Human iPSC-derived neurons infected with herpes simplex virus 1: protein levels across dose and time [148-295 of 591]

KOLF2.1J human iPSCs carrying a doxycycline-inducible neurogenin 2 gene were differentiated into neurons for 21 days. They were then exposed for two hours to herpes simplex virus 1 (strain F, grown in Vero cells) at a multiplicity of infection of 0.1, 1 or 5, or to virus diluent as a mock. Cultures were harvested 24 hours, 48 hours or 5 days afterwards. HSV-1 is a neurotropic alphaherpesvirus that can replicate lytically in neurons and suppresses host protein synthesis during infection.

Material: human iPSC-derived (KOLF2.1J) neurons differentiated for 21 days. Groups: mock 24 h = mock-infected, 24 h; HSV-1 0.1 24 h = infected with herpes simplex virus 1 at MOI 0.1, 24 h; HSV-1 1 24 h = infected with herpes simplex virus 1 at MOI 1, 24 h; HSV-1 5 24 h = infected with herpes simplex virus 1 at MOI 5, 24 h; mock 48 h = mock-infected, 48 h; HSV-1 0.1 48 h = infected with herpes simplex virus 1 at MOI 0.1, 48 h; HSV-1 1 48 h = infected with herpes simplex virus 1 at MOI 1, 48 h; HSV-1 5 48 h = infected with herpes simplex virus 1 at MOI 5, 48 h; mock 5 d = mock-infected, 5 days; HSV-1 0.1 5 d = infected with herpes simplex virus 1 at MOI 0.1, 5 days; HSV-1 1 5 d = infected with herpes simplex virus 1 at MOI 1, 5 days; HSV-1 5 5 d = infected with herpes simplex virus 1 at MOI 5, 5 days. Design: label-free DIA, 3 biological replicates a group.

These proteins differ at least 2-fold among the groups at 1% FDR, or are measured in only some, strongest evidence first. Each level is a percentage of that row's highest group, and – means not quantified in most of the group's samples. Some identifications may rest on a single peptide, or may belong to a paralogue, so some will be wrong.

gene name	protein	matched species	mock 24 h	HSV-1 0.1 24 h	HSV-1 1 24 h	HSV-1 5 24 h	mock 48 h	HSV-1 0.1 48 h	HSV-1 1 48 h	HSV-1 5 48 h	mock 5 d	HSV-1 0.1 5 d	HSV-1 1 5 d	HSV-1 5 5 d
NEDD8	Ubiquitin-like protein NEDD8	Homo sapiens	70	69	95	89	86	88	84	100	89	54	35	34
OPTN	Optineurin	Homo sapiens	52	42	51	52	58	73	69	65	60	100	94	80
ADGRL1	Adhesion G protein-coupled receptor L1	Homo sapiens	88	86	100	84	85	87	75	77	91	50	44	39
SQOR	Sulfide:quinone oxidoreductase, mitochondrial	Homo sapiens	43	29	39	–	63	64	59	21	90	100	81	–
MRPL40	Large ribosomal subunit protein mL40	Homo sapiens	85	99	86	87	89	76	70	63	100	50	51	41
DCK	Deoxycytidine kinase	Homo sapiens	94	96	100	80	79	79	75	72	66	58	46	46
MRPS31	Small ribosomal subunit protein mS31	Homo sapiens	87	100	88	72	79	69	58	55	78	47	46	35
DACT3	Dapper homolog 3	Homo sapiens	75	84	100	78	83	71	75	64	78	41	53	36
KBTBD3	Kelch repeat and BTB domain-containing protein 3	Homo sapiens	57	–	–	25	18	–	23	100	–	19	–	–
PCNP	PEST proteolytic signal-containing nuclear protein	Homo sapiens	87	64	85	100	91	99	94	96	81	60	39	41
WBP11	WW domain-binding protein 11	Homo sapiens	84	89	83	100	79	79	68	86	84	50	47	39
ELAVL2	ELAV-like protein 2	Homo sapiens	91	66	100	74	98	79	52	46	86	32	36	35
UL8	DNA helicase/primase complex-associated protein	Human herpesvirus 1	–	12	–	84	–	71	78	81	–	71	100	79
MAGED1	Melanoma-associated antigen D1	Homo sapiens	35	97	100	19	80	21	18	29	72	13	16	20
RPL23	Large ribosomal subunit protein uL14	Homo sapiens	78	100	84	71	71	74	67	64	66	43	53	38
BDNF	Neurotrophic factor BDNF precursor form	Homo sapiens	65	25	46	64	51	46	55	46	19	48	91	100
CFDP1	Craniofacial development protein 1	Homo sapiens	67	74	93	67	94	100	73	78	63	24	–	31
DMTN	Dematin	Homo sapiens	72	68	100	70	91	84	78	74	99	44	32	29
KRAS	GTPase KRas	Homo sapiens	78	15	81	85	80	69	85	53	99	100	92	82
SLBP	Histone RNA hairpin-binding protein	Homo sapiens	–	100	65	–	56	47	49	53	75	–	20	–
PMM1	Phosphomannomutase 1	Homo sapiens	100	83	91	71	72	71	91	56	38	39	83	40
UBQLN2	Ubiquilin-2	Homo sapiens	36	39	38	51	52	69	72	54	50	89	100	93
FN1	Fibronectin	Homo sapiens	35	51	32	43	71	51	66	49	67	83	100	77
POLR2D	DNA-directed RNA polymerase II subunit RPB4	Homo sapiens	69	100	74	71	58	66	64	62	57	42	24	–
SUN2	SUN domain-containing protein 2	Homo sapiens	71	100	75	65	75	67	43	47	60	33	34	31
ZER1	Protein zer-1 homolog	Homo sapiens	66	100	86	51	67	54	49	46	64	36	32	35
NLGN2	Neuroligin-2	Homo sapiens	83	78	91	83	89	91	78	75	100	48	42	48
STAU1	Double-stranded RNA-binding protein Staufen homolog 1	Homo sapiens	78	100	93	69	75	70	58	63	68	53	50	43
LRP1B	Low-density lipoprotein receptor-related protein 1B	Homo sapiens	87	91	92	76	100	97	96	83	86	45	34	51
SLC25A33	Solute carrier family 25 member 33	Homo sapiens	100	79	75	56	94	73	47	37	70	41	31	34
PTMS	Parathymosin	Homo sapiens	54	17	39	43	44	100	80	67	38	37	21	43
MRPS33	Small ribosomal subunit protein mS33	Homo sapiens	64	100	92	51	79	49	42	48	81	38	36	32
CNOT3	CCR4-NOT transcription complex subunit 3	Homo sapiens	81	77	98	99	94	100	79	86	78	54	49	46
ASTN2	Astrotactin-2	Homo sapiens	90	97	91	85	91	78	78	69	100	47	36	40
ASNS	Asparagine synthetase [glutamine-hydrolyzing]	Homo sapiens	77	87	85	73	76	58	47	60	100	46	45	43
TFAM	Transcription factor A, mitochondrial	Homo sapiens	55	52	80	48	83	43	29	31	100	36	26	29
SLC16A3	Monocarboxylate transporter 4	Homo sapiens	27	100	62	59	69	60	25	58	78	66	15	61
TXNL4A	Thioredoxin-like protein 4A	Homo sapiens	82	90	80	94	100	87	88	82	84	51	42	55
CNN3	Calponin-3	Homo sapiens	99	74	93	91	80	100	87	87	78	44	46	52
PSMF1	Proteasome inhibitor PI31 subunit	Homo sapiens	99	83	100	98	91	91	81	82	79	54	50	49
RBP1	Retinol-binding protein 1	Homo sapiens	81	75	93	87	86	96	94	100	90	73	42	49
UBE2K	Ubiquitin-conjugating enzyme E2 K	Homo sapiens	86	75	95	91	90	100	95	87	86	67	46	55
LUC7L	Putative RNA-binding protein Luc7-like 1	Homo sapiens	97	75	89	100	75	87	80	75	77	47	38	43
MAP7D2	MAP7 domain-containing protein 2	Homo sapiens	55	32	62	41	61	49	31	23	77	–	–	100
MAP1B	Microtubule-associated protein 1B	Homo sapiens	72	50	72	85	92	89	100	71	89	40	33	54
SYT4	Synaptotagmin-4	Homo sapiens	65	70	94	51	84	83	36	22	100	39	22	96
PIAS4	E3 SUMO-protein ligase PIAS4	Homo sapiens	62	100	52	49	54	53	53	46	57	22	39	48
OTUD4	OTU domain-containing protein 4	Homo sapiens	93	78	96	88	86	81	75	100	73	36	43	35
PSAP	Prosaposin	Homo sapiens	72	90	73	73	79	100	81	81	96	54	38	38
SCN1A	Sodium channel protein type 1 subunit alpha	Homo sapiens	–	100	93	–	48	40	39	49	83	48	31	21
TBCA	Tubulin-specific chaperone A	Homo sapiens	75	63	76	84	78	77	100	81	73	57	33	39
URGCP	Up-regulator of cell proliferation	Homo sapiens	54	100	72	47	68	47	42	42	68	40	43	17
EIF4B	Eukaryotic translation initiation factor 4B	Homo sapiens	87	85	84	96	93	87	84	91	100	56	36	48
PPP1R17	Protein phosphatase 1 regulatory subunit 17	Homo sapiens	100	89	95	78	81	86	79	85	43	–	–	–
TMEM259	Membralin	Homo sapiens	93	92	100	77	70	83	55	65	66	49	48	34
DDX10	Probable ATP-dependent RNA helicase DDX10	Homo sapiens	76	100	74	47	61	50	56	42	47	34	41	61
ARFGAP1	ADP-ribosylation factor GTPase-activating protein 1	Homo sapiens	87	80	89	97	93	96	94	89	100	55	46	50
LRRTM1	Leucine-rich repeat transmembrane neuronal protein 1	Homo sapiens	71	100	95	65	76	76	36	54	93	37	23	69
PRR3	Proline-rich protein 3	Homo sapiens	55	84	100	67	74	63	42	53	81	31	19	26
PPP1R9B	Neurabin-2	Homo sapiens	76	79	89	91	84	100	95	85	91	41	45	53
SH3RF1	E3 ubiquitin-protein ligase SH3RF1	Homo sapiens	66	74	69	78	65	66	88	100	67	44	–	31
ACTB	Actin, cytoplasmic 1	Homo sapiens	55	27	20	21	36	48	44	40	40	46	64	100
TMSB15B/TMSB15A	Thymosin beta-15B	Homo sapiens	81	78	65	99	77	98	100	93	100	36	–	–
H4C1	Histone H4	Homo sapiens	28	100	18	18	28	27	28	36	28	38	32	40
UPF3B	Regulator of nonsense transcripts 3B	Homo sapiens	67	68	80	94	88	83	77	71	100	54	35	61
AATF	Protein AATF	Homo sapiens	60	100	60	59	64	46	49	40	54	21	38	50
SSBP4	Single-stranded DNA-binding protein 4	Homo sapiens	22	43	53	87	–	75	95	100	–	52	76	57
RPL38	Large ribosomal subunit protein eL38	Homo sapiens	84	100	84	71	66	68	59	63	62	50	43	29
CTIF	CBP80/20-dependent translation initiation factor	Homo sapiens	90	94	99	87	78	82	58	67	100	63	57	49
NIPSNAP3B/NIPSNAP3A	Protein NipSnap homolog 3B	Homo sapiens	52	32	49	56	56	60	56	61	63	100	95	97
CYP51A1	Lanosterol 14-alpha demethylase	Homo sapiens	69	100	95	54	88	65	48	50	51	47	44	35
RPL23A	Large ribosomal subunit protein uL23	Homo sapiens	86	65	100	84	87	81	60	61	75	66	42	41
MRPL41	Large ribosomal subunit protein mL41	Homo sapiens	87	100	79	60	68	59	54	53	70	47	38	44
SUMO4/SUMO2/SUMO3	Small ubiquitin-related modifier 4	Homo sapiens	60	100	84	54	93	65	58	66	96	32	38	53
ENSA	Alpha-endosulfine	Homo sapiens	78	63	79	70	88	100	68	60	69	22	–	–
AMER2	APC membrane recruitment protein 2	Homo sapiens	87	73	100	91	88	89	71	89	93	45	36	54
DDAH1	N(G),N(G)-dimethylarginine dimethylaminohydrolase 1	Homo sapiens	88	79	88	86	89	89	100	77	93	72	43	51
SOD1	Superoxide dismutase [Cu-Zn]	Homo sapiens	50	21	61	63	63	100	87	62	67	65	32	58
PPP1R14B	Protein phosphatase 1 regulatory subunit 14B	Homo sapiens	53	46	55	46	49	66	100	76	49	45	28	29
ZFAND1	AN1-type zinc finger protein 1	Homo sapiens	89	80	98	87	87	100	87	95	78	54	43	59
PPIF	Peptidyl-prolyl cis-trans isomerase F, mitochondrial	Homo sapiens	72	41	18	87	84	90	100	56	77	95	97	90
LRRFIP1	Leucine-rich repeat flightless-interacting protein 1	Homo sapiens	79	46	93	97	100	96	94	70	96	49	34	51
CPEB4	Cytoplasmic polyadenylation element-binding protein 4	Homo sapiens	74	97	100	66	87	69	63	59	78	48	44	43
PHOX2A/PHOX2B	Paired mesoderm homeobox protein 2A	Homo sapiens	55	100	47	39	62	49	38	39	55	25	45	66
UBE2N	Ubiquitin-conjugating enzyme E2 N	Homo sapiens	88	59	65	88	75	86	100	86	79	62	45	59
ZNF428	Zinc finger protein 428	Homo sapiens	51	65	63	57	58	85	100	74	53	28	21	49
PPP1R10	Serine/threonine-protein phosphatase 1 regulatory subunit 10	Homo sapiens	100	100	93	94	86	80	85	79	75	59	47	60
DTX3	Probable E3 ubiquitin-protein ligase DTX3	Homo sapiens	54	74	100	47	83	46	34	35	89	41	33	33
SPECC1L	Cytospin-A	Homo sapiens	82	61	99	100	88	87	84	84	91	45	41	48
NLGN3	Neuroligin-3	Homo sapiens	82	79	99	98	89	100	100	78	93	46	44	63
ENC1	Ectoderm-neural cortex protein 1	Homo sapiens	100	78	94	–	52	41	38	32	22	–	24	–
CTSL	Procathepsin L	Homo sapiens	99	86	88	89	100	99	83	76	89	–	28	–
SAMD14	Sterile alpha motif domain-containing protein 14	Homo sapiens	82	70	89	85	79	86	73	72	100	36	39	65
THAP11	THAP domain-containing protein 11	Homo sapiens	62	100	60	38	66	41	42	47	69	23	33	21
MACROH2A2	Core histone macro-H2A.2	Homo sapiens	30	100	24	19	34	36	36	42	38	44	51	48
STX10	Syntaxin-10	Homo sapiens	–	19	21	35	38	66	–	57	60	61	100	–
EFNB2	Ephrin-B2	Homo sapiens	89	88	90	70	92	100	81	92	74	25	30	49
COX6B1	Cytochrome c oxidase subunit 6B1	Homo sapiens	55	45	61	59	79	86	89	80	76	95	100	97
SEZ6L2	Seizure 6-like protein 2	Homo sapiens	60	84	89	47	88	57	45	50	100	47	31	36
NECTIN1	Nectin-1	Homo sapiens	53	82	100	51	77	68	52	45	95	47	29	32
C5orf22	UPF0489 protein C5orf22	Homo sapiens	71	76	100	82	80	87	81	95	65	66	35	64
R3HDM4	R3H domain-containing protein 4	Homo sapiens	74	100	82	61	50	59	47	46	72	44	34	43
HMGCS1	Hydroxymethylglutaryl-CoA synthase, cytoplasmic	Homo sapiens	65	78	100	53	76	58	46	40	53	40	43	43
CRTAC1	Cartilage acidic protein 1	Homo sapiens	98	74	94	71	100	86	85	59	75	52	60	46
TPBGL	Trophoblast glycoprotein-like	Homo sapiens	100	60	92	61	84	92	87	79	88	44	41	37
FAR2	Fatty acyl-CoA reductase 2	Homo sapiens	69	85	100	48	57	57	50	47	54	25	40	–
ELAVL4	ELAV-like protein 4	Homo sapiens	94	100	93	93	99	83	78	61	86	52	61	43
ATOX1	Copper transport protein ATOX1	Homo sapiens	70	74	69	86	91	83	100	76	78	48	32	53
GGT1/GGT3P	Glutathione hydrolase 1 proenzyme	Homo sapiens	–	27	40	34	55	64	76	–	79	90	100	–
PTPRD	Receptor-type tyrosine-protein phosphatase delta	Homo sapiens	80	84	78	73	95	92	68	77	100	51	41	55
RTL8B/RTL8A/RTL8C	Retrotransposon Gag-like protein 8B	Homo sapiens	45	100	62	27	48	28	25	32	37	24	26	20
BSN	Protein bassoon	Homo sapiens	65	76	83	73	92	88	60	67	100	40	49	57
MTHFD2	Bifunctional methylenetetrahydrofolate dehydrogenase/cyclohydrolase, mitochondrial	Homo sapiens	52	57	57	50	50	40	46	46	100	38	40	30
PEBP1	Phosphatidylethanolamine-binding protein 1	Homo sapiens	74	35	86	98	90	89	87	69	100	67	43	60
SNCA	Alpha-synuclein	Homo sapiens	65	37	76	69	79	100	90	78	72	46	25	34
YBX2	Y-box-binding protein 2	Homo sapiens	47	100	85	55	91	61	35	36	83	30	40	–
RPL27	Large ribosomal subunit protein eL27	Homo sapiens	72	100	74	63	61	59	57	56	55	47	39	27
PCDH10	Protocadherin-10	Homo sapiens	70	70	96	87	86	96	77	82	100	50	44	56
MACO1	Macoilin	Homo sapiens	83	100	89	79	77	62	63	61	70	47	40	53
TRIT1	tRNA dimethylallyltransferase	Homo sapiens	79	100	75	78	75	63	–	–	64	23	59	–
CREG1	Protein CREG1	Homo sapiens	79	76	100	61	70	78	66	65	96	57	36	55
CUTA	Protein CutA	Homo sapiens	57	75	59	73	82	92	100	82	68	58	37	40
HDDC2	5'-deoxynucleotidase HDDC2	Homo sapiens	73	100	68	73	62	65	77	87	60	55	31	48
YTHDF1/YTHDF3	YTH domain-containing family protein 1	Homo sapiens	87	86	100	74	89	76	61	64	74	45	41	45
RAB1A/RAB1B	Ras-related protein Rab-1A	Homo sapiens	87	38	74	83	85	80	84	84	88	100	91	100
GRPEL2	GrpE protein homolog 2, mitochondrial	Homo sapiens	63	100	45	41	63	44	34	36	87	33	24	34
CCDC177	Coiled-coil domain-containing protein 177	Homo sapiens	97	89	100	80	84	85	77	73	72	30	34	31
KIF1A	Kinesin-like protein KIF1A	Homo sapiens	43	84	100	35	82	33	29	33	82	32	28	27
MRPL54	Large ribosomal subunit protein mL54	Homo sapiens	89	91	90	77	84	88	72	70	100	57	47	41
MRPL34	Large ribosomal subunit protein bL34m	Homo sapiens	68	89	100	60	68	46	29	32	84	–	–	–
NIPSNAP2	Protein NipSnap homolog 2	Homo sapiens	69	35	71	79	71	77	70	69	83	96	100	95
HGH1	Protein HGH1 homolog	Homo sapiens	45	48	32	49	49	45	60	56	46	77	100	60
ZC3H4	Zinc finger CCCH domain-containing protein 4	Homo sapiens	95	100	84	86	83	88	66	75	84	41	45	42
VAPB	Vesicle-associated membrane protein-associated protein B/C	Homo sapiens	73	75	84	83	76	97	100	74	76	44	46	55
TRIOBP	TRIO and F-actin-binding protein	Homo sapiens	93	87	94	100	97	93	88	81	92	51	52	42
NMNAT2	Nicotinamide/nicotinic acid mononucleotide adenylyltransferase 2	Homo sapiens	37	57	100	–	81	–	–	–	88	22	–	–
DOHH	Deoxyhypusine hydroxylase	Homo sapiens	49	66	30	43	39	41	52	48	44	85	97	100
ZBTB47/ZNF652	Zinc finger and BTB domain-containing protein 47	Homo sapiens	33	28	100	55	61	23	56	34	64	86	63	25
RNF25	E3 ubiquitin-protein ligase RNF25	Homo sapiens	88	100	99	90	90	92	83	86	84	61	48	65
HPS6	BLOC-2 complex member HPS6	Homo sapiens	69	100	76	57	63	45	50	45	69	35	36	–
MRPL55	Large ribosomal subunit protein mL55	Homo sapiens	76	91	97	85	96	82	73	71	100	61	63	45
CLIP2	CAP-Gly domain-containing linker protein 2	Homo sapiens	92	60	98	100	99	94	96	78	97	60	49	55
WASF3	Actin-binding protein WASF3	Homo sapiens	94	59	90	98	90	85	94	87	100	45	36	73
KDM5B	Lysine-specific demethylase 5B	Homo sapiens	43	100	64	39	57	35	37	41	50	28	30	52
EFHD2	EF-hand domain-containing protein D2	Homo sapiens	96	79	83	84	92	100	98	96	90	67	48	62
NECAP1	Adaptin ear-binding coat-associated protein 1	Homo sapiens	82	53	86	86	87	100	95	79	84	50	41	60
GPRIN3	G protein-regulated inducer of neurite outgrowth 3	Homo sapiens	68	76	75	80	83	100	76	86	92	40	36	44
P4HTM	Transmembrane prolyl 4-hydroxylase	Homo sapiens	78	91	100	67	71	75	58	35	55	51	57	40